Secreted proteins in serum-free conditioned medium from human pancreatic cancer cell lines and normal-derived HPDE cells [1-181 of 724]

Three pancreatic ductal adenocarcinoma cell lines (PANC1, AsPC1 and Suit-2) and the immortalized human pancreatic duct epithelial line HPDE were grown to subconfluence. After washing, they were left overnight in serum-free medium, and the proteins released into that medium were concentrated, separated on a gel and identified by mass spectrometry. This kind of secretome screen is used to find tumour-derived proteins that might be measurable in blood as diagnostic markers.

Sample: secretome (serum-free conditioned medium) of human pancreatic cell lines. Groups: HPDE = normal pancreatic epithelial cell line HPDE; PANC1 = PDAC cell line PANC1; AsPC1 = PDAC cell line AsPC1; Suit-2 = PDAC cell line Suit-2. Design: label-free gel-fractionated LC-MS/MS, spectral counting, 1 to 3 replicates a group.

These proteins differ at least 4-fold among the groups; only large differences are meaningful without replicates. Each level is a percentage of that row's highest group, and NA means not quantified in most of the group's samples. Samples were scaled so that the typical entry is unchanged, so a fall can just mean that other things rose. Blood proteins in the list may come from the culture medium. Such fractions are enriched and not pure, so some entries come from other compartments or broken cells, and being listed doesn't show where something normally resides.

- HSPG2 Basement membrane-specific heparan sulfate proteoglycan core protein [P98160] | HPDE = 23, PANC1 = 71, AsPC1 = 100, Suit-2 = 7
- VCAN Versican core protein [P13611] | HPDE = 17, PANC1 = <1, AsPC1 = 100, Suit-2 = 15
- AGRN Agrin [O00468] | HPDE = 40, PANC1 = 53, AsPC1 = 100, Suit-2 = 6
- FLNA Filamin-A [P21333] | HPDE = 100, PANC1 = 59, AsPC1 = 23, Suit-2 = 26
- SERPINE1 Plasminogen activator inhibitor 1 [P05121] | HPDE = 15, PANC1 = 100, AsPC1 = 15, Suit-2 = 2
- LAMA5 Laminin subunit alpha-5 [O15230] | HPDE = 50, PANC1 = 100, AsPC1 = 96, Suit-2 = 8
- AHNAK Neuroblast differentiation-associated protein AHNAK [Q09666] | HPDE = 4, PANC1 = 100, AsPC1 = 6, Suit-2 = 15
- C3/METTL18 Complement C3 [P01024] | HPDE = 100, PANC1 = 25, AsPC1 = 36, Suit-2 = 8
- GSN/DNAI7 Gelsolin [P06396] | HPDE = 18, PANC1 = 43, AsPC1 = 100, Suit-2 = 43
- HSPA5 Endoplasmic reticulum chaperone BiP [P11021] | HPDE = 100, PANC1 = 39, AsPC1 = 19, Suit-2 = 42
- LAMC1/INCENP Laminin subunit gamma-1 [P11047] | HPDE = 53, PANC1 = 95, AsPC1 = 100, Suit-2 = 21
- COL6A3 Collagen alpha-3(VI) chain [P12111] | HPDE = 15, PANC1 = 3, AsPC1 = 10, Suit-2 = 100
- THBS2 Thrombospondin-2 [P35442] | HPDE = 46, PANC1 = 2, AsPC1 = 100, Suit-2 = 17
- LYZ Lysozyme C [P61626] | HPDE = 6, PANC1 = 2, AsPC1 = 100, Suit-2 = 3
- IGFBP7 Insulin-like growth factor-binding protein 7 [Q16270] | HPDE = 32, PANC1 = 7, AsPC1 = 21, Suit-2 = 100
- APLP2 Amyloid beta precursor like protein 2 [Q06481] | HPDE = 23, PANC1 = 56, AsPC1 = 100, Suit-2 = 62
- FAT1 Protocadherin Fat 1 [Q14517] | HPDE = 23, PANC1 = 57, AsPC1 = 100, Suit-2 = 22
- SPON1 Spondin-1 [Q9HCB6] | HPDE = 5, PANC1 = NA, AsPC1 = 100, Suit-2 = NA
- COL18A1 Collagen alpha-1(XVIII) chain [P39060] | HPDE = 22, PANC1 = 100, AsPC1 = 22, Suit-2 = 27
- KRT8 Keratin, type II cytoskeletal 8 [P05787] | HPDE = 24, PANC1 = 59, AsPC1 = 100, Suit-2 = 33
- MYH9 Myosin-9 [P35579] | HPDE = 86, PANC1 = 100, AsPC1 = 69, Suit-2 = 19
- SERPINE2 Glia-derived nexin [P07093] | HPDE = 4, PANC1 = NA, AsPC1 = 100, Suit-2 = 3
- LAMB1 Laminin subunit beta-1 [P07942] | HPDE = 55, PANC1 = 100, AsPC1 = 91, Suit-2 = 12
- SERPINB2 Plasminogen activator inhibitor 2 [P05120] | HPDE = 100, PANC1 = 6, AsPC1 = 15, Suit-2 = 6
- LCN2 Neutrophil gelatinase-associated lipocalin [P80188] | HPDE = 33, PANC1 = 19, AsPC1 = 100, Suit-2 = 7
- LAMA3 Laminin subunit alpha-3 [Q16787] | HPDE = 62, PANC1 = 1, AsPC1 = 100, Suit-2 = <1
- L1CAM Neural cell adhesion molecule L1 [P32004] | HPDE = 15, PANC1 = 100, AsPC1 = NA, Suit-2 = <1
- CDH17 Cadherin-17 [Q12864] | HPDE = 4, PANC1 = NA, AsPC1 = 100, Suit-2 = <1
- FASN Fatty acid synthase [P49327] | HPDE = 100, PANC1 = 96, AsPC1 = 15, Suit-2 = 32
- CTSB Cathepsin B [P07858] | HPDE = 9, PANC1 = 15, AsPC1 = 100, Suit-2 = 9
- MUC5B Mucin-5B [Q9HC84] | HPDE = 2, PANC1 = NA, AsPC1 = 100, Suit-2 = NA
- TLN1 Talin-1 [Q9Y490] | HPDE = 57, PANC1 = 100, AsPC1 = 41, Suit-2 = 7
- LAMB3 Laminin subunit beta-3 [Q13751] | HPDE = 21, PANC1 = NA, AsPC1 = 100, Suit-2 = NA
- CLU Clusterin [P10909] | HPDE = 10, PANC1 = 51, AsPC1 = 40, Suit-2 = 100
- SPTBN1 Spectrin beta chain, non-erythrocytic 1 [Q01082] | HPDE = 93, PANC1 = 69, AsPC1 = 100, Suit-2 = 19
- LAMC2 Laminin subunit gamma-2 [Q13753] | HPDE = 54, PANC1 = 17, AsPC1 = 100, Suit-2 = 6
- IGFBP1 Insulin-like growth factor-binding protein 1 [P08833] | HPDE = 4, PANC1 = 1, AsPC1 = 100, Suit-2 = 16
- HSP90B1 Endoplasmin [P14625] | HPDE = 100, PANC1 = 23, AsPC1 = 27, Suit-2 = 33
- FAM3C Protein FAM3C [Q92520] | HPDE = 9, PANC1 = 39, AsPC1 = 100, Suit-2 = 26
- LAMB2/LAMB4 Laminin subunit beta-2 [P55268] | HPDE = 9, PANC1 = 29, AsPC1 = 100, Suit-2 = 17
- MSLN Mesothelin [Q13421] | HPDE = NA, PANC1 = NA, AsPC1 = 100, Suit-2 = 12
- ANPEP Aminopeptidase N [P15144] | HPDE = 9, PANC1 = 100, AsPC1 = 23, Suit-2 = 1
- LGMN Legumain [Q99538] | HPDE = 9, PANC1 = 10, AsPC1 = 100, Suit-2 = 25
- MET/FRK/SRMS/… Hepatocyte growth factor receptor [P08581] | HPDE = 24, PANC1 = 17, AsPC1 = 100, Suit-2 = 31
- IQGAP1 Ras GTPase-activating-like protein IQGAP1 [P46940] | HPDE = 68, PANC1 = 100, AsPC1 = 38, Suit-2 = 15
- IGF2R Cation-independent mannose-6-phosphate receptor [P11717] | HPDE = 14, PANC1 = 100, AsPC1 = 45, Suit-2 = 6
- PLAT Tissue-type plasminogen activator [P00750] | HPDE = 2, PANC1 = NA, AsPC1 = 100, Suit-2 = 36
- CD109/CCDC138 CD109 antigen [Q6YHK3] | HPDE = 23, PANC1 = 100, AsPC1 = 46, Suit-2 = 16
- PLAU Urokinase-type plasminogen activator [P00749] | HPDE = 11, PANC1 = 89, AsPC1 = 35, Suit-2 = 100
- DYNC1H1 Cytoplasmic dynein 1 heavy chain 1 [Q14204] | HPDE = 74, PANC1 = 100, AsPC1 = 11, Suit-2 = 5
- TIMP2 Metalloproteinase inhibitor 2 [P16035] | HPDE = 20, PANC1 = 40, AsPC1 = 100, Suit-2 = 25
- MMP7 Matrilysin [P09237] | HPDE = 8, PANC1 = 6, AsPC1 = 100, Suit-2 = 63
- ANXA1 Annexin A1 [P04083] | HPDE = 100, PANC1 = 23, AsPC1 = 35, Suit-2 = 27
- NID1 Nidogen-1 [P14543] | HPDE = 17, PANC1 = 27, AsPC1 = 35, Suit-2 = 100
- CST3 Cystatin-C [P01034] | HPDE = 19, PANC1 = 35, AsPC1 = 100, Suit-2 = 32
- PLOD3 Multifunctional procollagen lysine hydroxylase and glycosyltransferase LH3 [O60568] | HPDE = 12, PANC1 = 67, AsPC1 = 100, Suit-2 = 45
- TAGLN Transgelin [Q01995] | HPDE = 100, PANC1 = 7, AsPC1 = 19, Suit-2 = 7
- DPYSL3 Dihydropyrimidinase-related protein 3 [Q14195] | HPDE = 15, PANC1 = 4, AsPC1 = 6, Suit-2 = 100
- LTBP2 Latent-transforming growth factor beta-binding protein 2 [Q14767] | HPDE = 6, PANC1 = 100, AsPC1 = NA, Suit-2 = NA
- TPM4 Tropomyosin alpha-4 chain [P67936] | HPDE = 100, PANC1 = 27, AsPC1 = 32, Suit-2 = 22
- LAMA4 Laminin subunit alpha-4 [Q16363] | HPDE = 11, PANC1 = 51, AsPC1 = 100, Suit-2 = 1
- ALDH1A3 Retinaldehyde dehydrogenase 3 [P47895] | HPDE = 100, PANC1 = 5, AsPC1 = 23, Suit-2 = 27
- IGFBP3 Insulin-like growth factor-binding protein 3 [P17936] | HPDE = 2, PANC1 = 2, AsPC1 = 100, Suit-2 = 8
- MMP2 72 kDa type IV collagenase [P08253] | HPDE = 6, PANC1 = 100, AsPC1 = 7, Suit-2 = 5
- MMP1 Interstitial collagenase [P03956] | HPDE = 100, PANC1 = 3, AsPC1 = 13, Suit-2 = 17
- CST1 Cystatin-SN [P01037] | HPDE = 4, PANC1 = <1, AsPC1 = 22, Suit-2 = 100
- KRT18 Keratin, type I cytoskeletal 18 [P05783] | HPDE = 18, PANC1 = 61, AsPC1 = 100, Suit-2 = 46
- PAM Peptidyl-glycine alpha-amidating monooxygenase [P19021] | HPDE = 6, PANC1 = 34, AsPC1 = 100, Suit-2 = 14
- LUM Lumican [P51884] | HPDE = 14, PANC1 = 4, AsPC1 = 100, Suit-2 = 4
- CFD Complement factor D [P00746] | HPDE = NA, PANC1 = 9, AsPC1 = 100, Suit-2 = 2
- PLOD1 Procollagen-lysine,2-oxoglutarate 5-dioxygenase 1 [Q02809] | HPDE = 11, PANC1 = 43, AsPC1 = 69, Suit-2 = 100
- KLK10 Kallikrein-10 [O43240] | HPDE = 4, PANC1 = NA, AsPC1 = 100, Suit-2 = 3
- DSG2 Desmoglein-2 [Q14126] | HPDE = 8, PANC1 = 10, AsPC1 = 100, Suit-2 = 10
- NPNT Nephronectin [Q6UXI9] | HPDE = 1, PANC1 = NA, AsPC1 = 100, Suit-2 = 11
- STIP1 Stress-induced-phosphoprotein 1 [P31948] | HPDE = 34, PANC1 = 43, AsPC1 = 13, Suit-2 = 100
- G6PD Glucose-6-phosphate 1-dehydrogenase [P11413] | HPDE = 32, PANC1 = 100, AsPC1 = 20, Suit-2 = 15
- EGFR/ERBB2 Epidermal growth factor receptor [P00533] | HPDE = 5, PANC1 = 100, AsPC1 = 35, Suit-2 = 12
- FN1 Fibronectin [P02751] | HPDE = 100, PANC1 = 77, AsPC1 = 92, Suit-2 = 5
- FBLN1 Fibulin-1 [P23142] | HPDE = 24, PANC1 = 100, AsPC1 = 97, Suit-2 = 27
- TPM1 Tropomyosin alpha-1 chain [P09493] | HPDE = 100, PANC1 = 10, AsPC1 = 11, Suit-2 = 1
- CCN2 CCN family member 2 [P29279] | HPDE = 4, PANC1 = 100, AsPC1 = 82, Suit-2 = 25
- FLNC Filamin-C [Q14315] | HPDE = 100, PANC1 = 17, AsPC1 = NA, Suit-2 = <1
- GRN Progranulin [P28799] | HPDE = 35, PANC1 = 21, AsPC1 = 100, Suit-2 = 33
- TINAGL1 Tubulointerstitial nephritis antigen-like [Q9GZM7] | HPDE = 57, PANC1 = 2, AsPC1 = 100, Suit-2 = 10
- CTSA Lysosomal protective protein [P10619] | HPDE = 14, PANC1 = 13, AsPC1 = 100, Suit-2 = 21
- HEXB Beta-hexosaminidase subunit beta [P07686] | HPDE = 19, PANC1 = 51, AsPC1 = 96, Suit-2 = 100
- ACLY ATP-citrate synthase [P53396] | HPDE = 66, PANC1 = 26, AsPC1 = 24, Suit-2 = 100
- DKK1/DKK2 Dickkopf-related protein 1 [O94907] | HPDE = 8, PANC1 = 68, AsPC1 = 67, Suit-2 = 100
- CSPG4 Chondroitin sulfate proteoglycan 4 [Q6UVK1] | HPDE = 1, PANC1 = 100, AsPC1 = NA, Suit-2 = NA
- GDI1 Rab GDP dissociation inhibitor alpha [P31150] | HPDE = 100, PANC1 = 42, AsPC1 = 23, Suit-2 = 20
- RNASET2 Ribonuclease T2 [O00584] | HPDE = 5, PANC1 = 7, AsPC1 = 100, Suit-2 = 24
- GALNT5 Polypeptide N-acetylgalactosaminyltransferase 5 [Q7Z7M9] | HPDE = 17, PANC1 = NA, AsPC1 = 100, Suit-2 = 2
- APOE Apolipoprotein E [P02649] | HPDE = 6, PANC1 = 100, AsPC1 = 10, Suit-2 = 2
- ITGB1 Integrin beta-1 [P05556] | HPDE = 12, PANC1 = 100, AsPC1 = 27, Suit-2 = 10
- FUCA2 Plasma alpha-L-fucosidase [Q9BTY2] | HPDE = 12, PANC1 = 15, AsPC1 = 10, Suit-2 = 100
- EPHA2 Ephrin type-A receptor 2 [P29317] | HPDE = 12, PANC1 = 100, AsPC1 = 8, Suit-2 = 18
- HSPH1 Heat shock protein 105 kDa [Q92598] | HPDE = 17, PANC1 = 30, AsPC1 = 28, Suit-2 = 100
- MRC2 C-type mannose receptor 2 [Q9UBG0] | HPDE = 19, PANC1 = 100, AsPC1 = 10, Suit-2 = 7
- B2M Beta-2-microglobulin [P61769] | HPDE = 20, PANC1 = 46, AsPC1 = 100, Suit-2 = 43
- MYOF Myoferlin [Q9NZM1] | HPDE = 1, PANC1 = 100, AsPC1 = 18, Suit-2 = 2
- CFB Complement factor B [P00751] | HPDE = 44, PANC1 = 12, AsPC1 = 100, Suit-2 = 44
- SPINT1 Kunitz-type protease inhibitor 1 [O43278] | HPDE = 27, PANC1 = 4, AsPC1 = 100, Suit-2 = <1
- TPP1 Tripeptidyl-peptidase 1 [O14773] | HPDE = 12, PANC1 = 32, AsPC1 = 100, Suit-2 = 33
- GLG1 Golgi apparatus protein 1 [Q92896] | HPDE = 6, PANC1 = 35, AsPC1 = 100, Suit-2 = 8
- PRCP Lysosomal Pro-X carboxypeptidase [P42785] | HPDE = 9, PANC1 = 24, AsPC1 = 4, Suit-2 = 100
- GPC1 Glypican-1 [P35052] | HPDE = 58, PANC1 = 74, AsPC1 = 100, Suit-2 = 14
- SERPINB5 Serpin B5 [P36952] | HPDE = 100, PANC1 = 2, AsPC1 = 36, Suit-2 = NA
- PABPC1/PABPC3/PABPC1L/… Polyadenylate-binding protein 1 [P11940] | HPDE = 12, PANC1 = 24, AsPC1 = 6, Suit-2 = 100
- LTBP4 Latent-transforming growth factor beta-binding protein 4 [Q8N2S1] | HPDE = 8, PANC1 = 39, AsPC1 = 100, Suit-2 = 15
- ATRN Attractin [O75882] | HPDE = 44, PANC1 = 100, AsPC1 = 54, Suit-2 = 12
- FBN1 Fibrillin-1 [P35555] | HPDE = 7, PANC1 = 1, AsPC1 = NA, Suit-2 = 100
- CPVL Probable serine carboxypeptidase CPVL [Q9H3G5] | HPDE = 7, PANC1 = NA, AsPC1 = 100, Suit-2 = 28
- CDH2 Cadherin-2 [P19022] | HPDE = 1, PANC1 = 100, AsPC1 = NA, Suit-2 = 13
- MACF1 Microtubule-actin cross-linking factor 1, isoforms 1/2/3/4/5 [Q9UPN3] | HPDE = 82, PANC1 = 100, AsPC1 = 2, Suit-2 = 4
- MAN2A1 Alpha-mannosidase 2 [Q16706] | HPDE = 13, PANC1 = 67, AsPC1 = 100, Suit-2 = 48
- JAG1/JAG2 Protein jagged-1 [P78504] | HPDE = 13, PANC1 = 7, AsPC1 = 100, Suit-2 = <1
- CD55 Complement decay-accelerating factor [P08174] | HPDE = 2, PANC1 = 14, AsPC1 = 100, Suit-2 = 6
- SFN 14-3-3 protein sigma [P31947] | HPDE = 100, PANC1 = 46, AsPC1 = 74, Suit-2 = 23
- LDHB/LDHC L-lactate dehydrogenase B chain [P07195] | HPDE = 100, PANC1 = 59, AsPC1 = 25, Suit-2 = 79
- TFRC/TFR2 Transferrin receptor protein 1 [P02786] | HPDE = 23, PANC1 = 100, AsPC1 = 60, Suit-2 = 85
- DPYSL2 Dihydropyrimidinase-related protein 2 [Q16555] | HPDE = 40, PANC1 = 14, AsPC1 = 51, Suit-2 = 100
- SDF4 45 kDa calcium-binding protein [Q9BRK5] | HPDE = 13, PANC1 = 100, AsPC1 = 35, Suit-2 = 24
- RARRES1 Retinoic acid receptor responder protein 1 [P49788] | HPDE = 3, PANC1 = NA, AsPC1 = 100, Suit-2 = 2
- CTSH Pro-cathepsin H [P09668] | HPDE = 60, PANC1 = 14, AsPC1 = 100, Suit-2 = 63
- NEO1 Neogenin [Q92859] | HPDE = 9, PANC1 = 3, AsPC1 = 100, Suit-2 = 10
- ERAP1 Endoplasmic reticulum aminopeptidase 1 [Q9NZ08] | HPDE = 20, PANC1 = 28, AsPC1 = 24, Suit-2 = 100
- DPP4 Dipeptidyl peptidase 4 [P27487] | HPDE = 5, PANC1 = NA, AsPC1 = 100, Suit-2 = NA
- REG4 Regenerating islet-derived protein 4 [Q9BYZ8] | HPDE = 3, PANC1 = NA, AsPC1 = 100, Suit-2 = 12
- CRIM1 Cysteine-rich motor neuron 1 protein [Q9NZV1] | HPDE = 6, PANC1 = 100, AsPC1 = 41, Suit-2 = 19
- SDCBP Syntenin-1 [O00560] | HPDE = 6, PANC1 = 65, AsPC1 = 100, Suit-2 = 55
- IGFBP4 Insulin-like growth factor-binding protein 4 [P22692] | HPDE = 6, PANC1 = 25, AsPC1 = 69, Suit-2 = 100
- CCN1 CCN family member 1 [O00622] | HPDE = 21, PANC1 = 100, AsPC1 = 54, Suit-2 = 60
- VWA1 von Willebrand factor A domain-containing protein 1 [Q6PCB0] | HPDE = 4, PANC1 = 100, AsPC1 = 22, Suit-2 = 3
- HLA-A HLA class I histocompatibility antigen, A alpha chain [P04439] | HPDE = 13, PANC1 = 100, AsPC1 = 33, Suit-2 = 84
- EPRS1 Bifunctional glutamate/proline--tRNA ligase [P07814] | HPDE = 45, PANC1 = 100, AsPC1 = 31, Suit-2 = 1
- TCP1 T-complex protein 1 subunit alpha [P17987] | HPDE = 59, PANC1 = 38, AsPC1 = 8, Suit-2 = 100
- RDX Radixin [P35241] | HPDE = 69, PANC1 = 51, AsPC1 = 10, Suit-2 = 100
- COL6A1 Collagen alpha-1(VI) chain [P12109] | HPDE = 13, PANC1 = 50, AsPC1 = 100, Suit-2 = 86
- LTBP3 Latent-transforming growth factor beta-binding protein 3 [Q9NS15] | HPDE = 23, PANC1 = 100, AsPC1 = 5, Suit-2 = 45
- ATIC Bifunctional purine biosynthesis protein ATIC [P31939] | HPDE = 44, PANC1 = 48, AsPC1 = 19, Suit-2 = 100
- ANXA3 Annexin A3 [P12429] | HPDE = 100, PANC1 = 5, AsPC1 = 71, Suit-2 = NA
- FTL Ferritin light chain [P02792] | HPDE = 58, PANC1 = 100, AsPC1 = 5, Suit-2 = 2
- ITGA2 Integrin alpha-2 [P17301] | HPDE = 10, PANC1 = 100, AsPC1 = 36, Suit-2 = 4
- BMP1/TLL2/TLL1 Bone morphogenetic protein 1 [P13497] | HPDE = 7, PANC1 = 3, AsPC1 = 100, Suit-2 = 10
- ITGA3 Integrin alpha-3 [P26006] | HPDE = 18, PANC1 = 100, AsPC1 = 3, Suit-2 = 15
- EFEMP1 EGF-containing fibulin-like extracellular matrix protein 1 [Q12805] | HPDE = 82, PANC1 = 100, AsPC1 = 8, Suit-2 = 2
- IGFBP6 Insulin-like growth factor-binding protein 6 [P24592] | HPDE = 14, PANC1 = 7, AsPC1 = 100, Suit-2 = 65
- MVP Major vault protein [Q14764] | HPDE = 9, PANC1 = 25, AsPC1 = 100, Suit-2 = 1
- SEMA4B Semaphorin-4B [Q9NPR2] | HPDE = 25, PANC1 = 100, AsPC1 = 63, Suit-2 = 25
- PTK7 Inactive tyrosine-protein kinase 7 [Q13308] | HPDE = 36, PANC1 = 100, AsPC1 = 6, Suit-2 = 16
- CTTN Src substrate cortactin [Q14247] | HPDE = 2, PANC1 = 67, AsPC1 = 50, Suit-2 = 100
- MFGE8 Lactadherin [Q08431] | HPDE = NA, PANC1 = 100, AsPC1 = 15, Suit-2 = 7
- SRPX2 Sushi repeat-containing protein SRPX2 [O60687] | HPDE = 13, PANC1 = 3, AsPC1 = 100, Suit-2 = 13
- SDC4 Syndecan-4 [P31431] | HPDE = 36, PANC1 = 49, AsPC1 = 100, Suit-2 = 6
- CCT7 T-complex protein 1 subunit eta [Q99832] | HPDE = 60, PANC1 = 45, AsPC1 = 24, Suit-2 = 100
- PCDH1 Protocadherin-1 [Q08174] | HPDE = 13, PANC1 = NA, AsPC1 = 100, Suit-2 = 66
- GNS N-acetylglucosamine-6-sulfatase [P15586] | HPDE = 21, PANC1 = 14, AsPC1 = 100, Suit-2 = 7
- SORL1 Sortilin-related receptor [Q92673] | HPDE = 21, PANC1 = 82, AsPC1 = 100, Suit-2 = 16
- GOT2 Aspartate aminotransferase, mitochondrial [P00505] | HPDE = 100, PANC1 = 11, AsPC1 = 18, Suit-2 = 29
- LTBP1 Latent-transforming growth factor beta-binding protein 1 [Q14766] | HPDE = 3, PANC1 = 100, AsPC1 = 19, Suit-2 = 4
- GALNT2/GALNT4 Polypeptide N-acetylgalactosaminyltransferase 2 [Q10471] | HPDE = 10, PANC1 = 100, AsPC1 = 19, Suit-2 = 72
- PRSS23 Serine protease 23 [O95084] | HPDE = 4, PANC1 = 100, AsPC1 = 59, Suit-2 = 59
- CFH Complement factor H [P08603] | HPDE = 100, PANC1 = 40, AsPC1 = 25, Suit-2 = 5
- AZGP1 Zinc-alpha-2-glycoprotein [P25311] | HPDE = NA, PANC1 = NA, AsPC1 = 100, Suit-2 = 4
- HTRA1 Serine protease HTRA1 [Q92743] | HPDE = 4, PANC1 = 11, AsPC1 = 75, Suit-2 = 100
- LOXL2 Lysyl oxidase homolog 2 [Q9Y4K0] | HPDE = 16, PANC1 = 100, AsPC1 = NA, Suit-2 = 85
- TPR Nucleoprotein TPR [P12270] | HPDE = 100, PANC1 = 69, AsPC1 = 10, Suit-2 = 12
- S100A4 Protein S100-A4 [P26447] | HPDE = 12, PANC1 = 19, AsPC1 = 100, Suit-2 = 32
- LCP1 Plastin-2 [P13796] | HPDE = 100, PANC1 = 11, AsPC1 = 10, Suit-2 = 20
- ANGPTL2/ANGPTL6 Angiopoietin-related protein 2 [Q9UKU9] | HPDE = NA, PANC1 = NA, AsPC1 = 7, Suit-2 = 100
- CSF1 Macrophage colony-stimulating factor 1 [P09603] | HPDE = 3, PANC1 = 100, AsPC1 = 10, Suit-2 = 5
- LGALS3 Galectin-3 [P17931] | HPDE = 3, PANC1 = 33, AsPC1 = 100, Suit-2 = 20
- GLUD1/GLUD2 Glutamate dehydrogenase 1, mitochondrial [P00367] | HPDE = 100, PANC1 = 22, AsPC1 = 24, Suit-2 = 14
- NUMA1 Nuclear mitotic apparatus protein 1 [Q14980] | HPDE = 100, PANC1 = 42, AsPC1 = 20, Suit-2 = 23
- TGFB2 Transforming growth factor beta-2 proprotein [P61812] | HPDE = NA, PANC1 = 100, AsPC1 = 14, Suit-2 = 35
- GALNT10/GALNTL6 Polypeptide N-acetylgalactosaminyltransferase 10 [Q86SR1] | HPDE = 2, PANC1 = 38, AsPC1 = NA, Suit-2 = 100
- COL12A1 Collagen alpha-1(XII) chain [Q99715] | HPDE = 100, PANC1 = 93, AsPC1 = 7, Suit-2 = 11
- PLBD2 Putative phospholipase B-like 2 [Q8NHP8] | HPDE = 6, PANC1 = 14, AsPC1 = 100, Suit-2 = 30
- IGFBP2 Insulin-like growth factor-binding protein 2 [P18065] | HPDE = 13, PANC1 = 100, AsPC1 = 42, Suit-2 = 3
- CALU Calumenin [O43852] | HPDE = 33, PANC1 = 80, AsPC1 = 18, Suit-2 = 100
- PCDH7 Protocadherin-7 [O60245] | HPDE = 11, PANC1 = 4, AsPC1 = 100, Suit-2 = 26

The most abundant proteins are largely extracellular matrix and basement-membrane components such as perlecan (HSPG2), agrin and laminins, along with secreted protease inhibitors. AsPC1 medium is richest in thrombospondin-2, lysozyme, cadherin-17 and lysosomal proteases such as cathepsin B, tripeptidyl-peptidase 1 and dipeptidyl peptidase 2, while PANC1 peaks for plasminogen activator inhibitor 1, AHNAK and L1CAM. Conditioned medium also picks up intracellular proteins such as filamin-A and fatty acid synthase, probably from cell leakage, and each cancer line is represented by a single sample.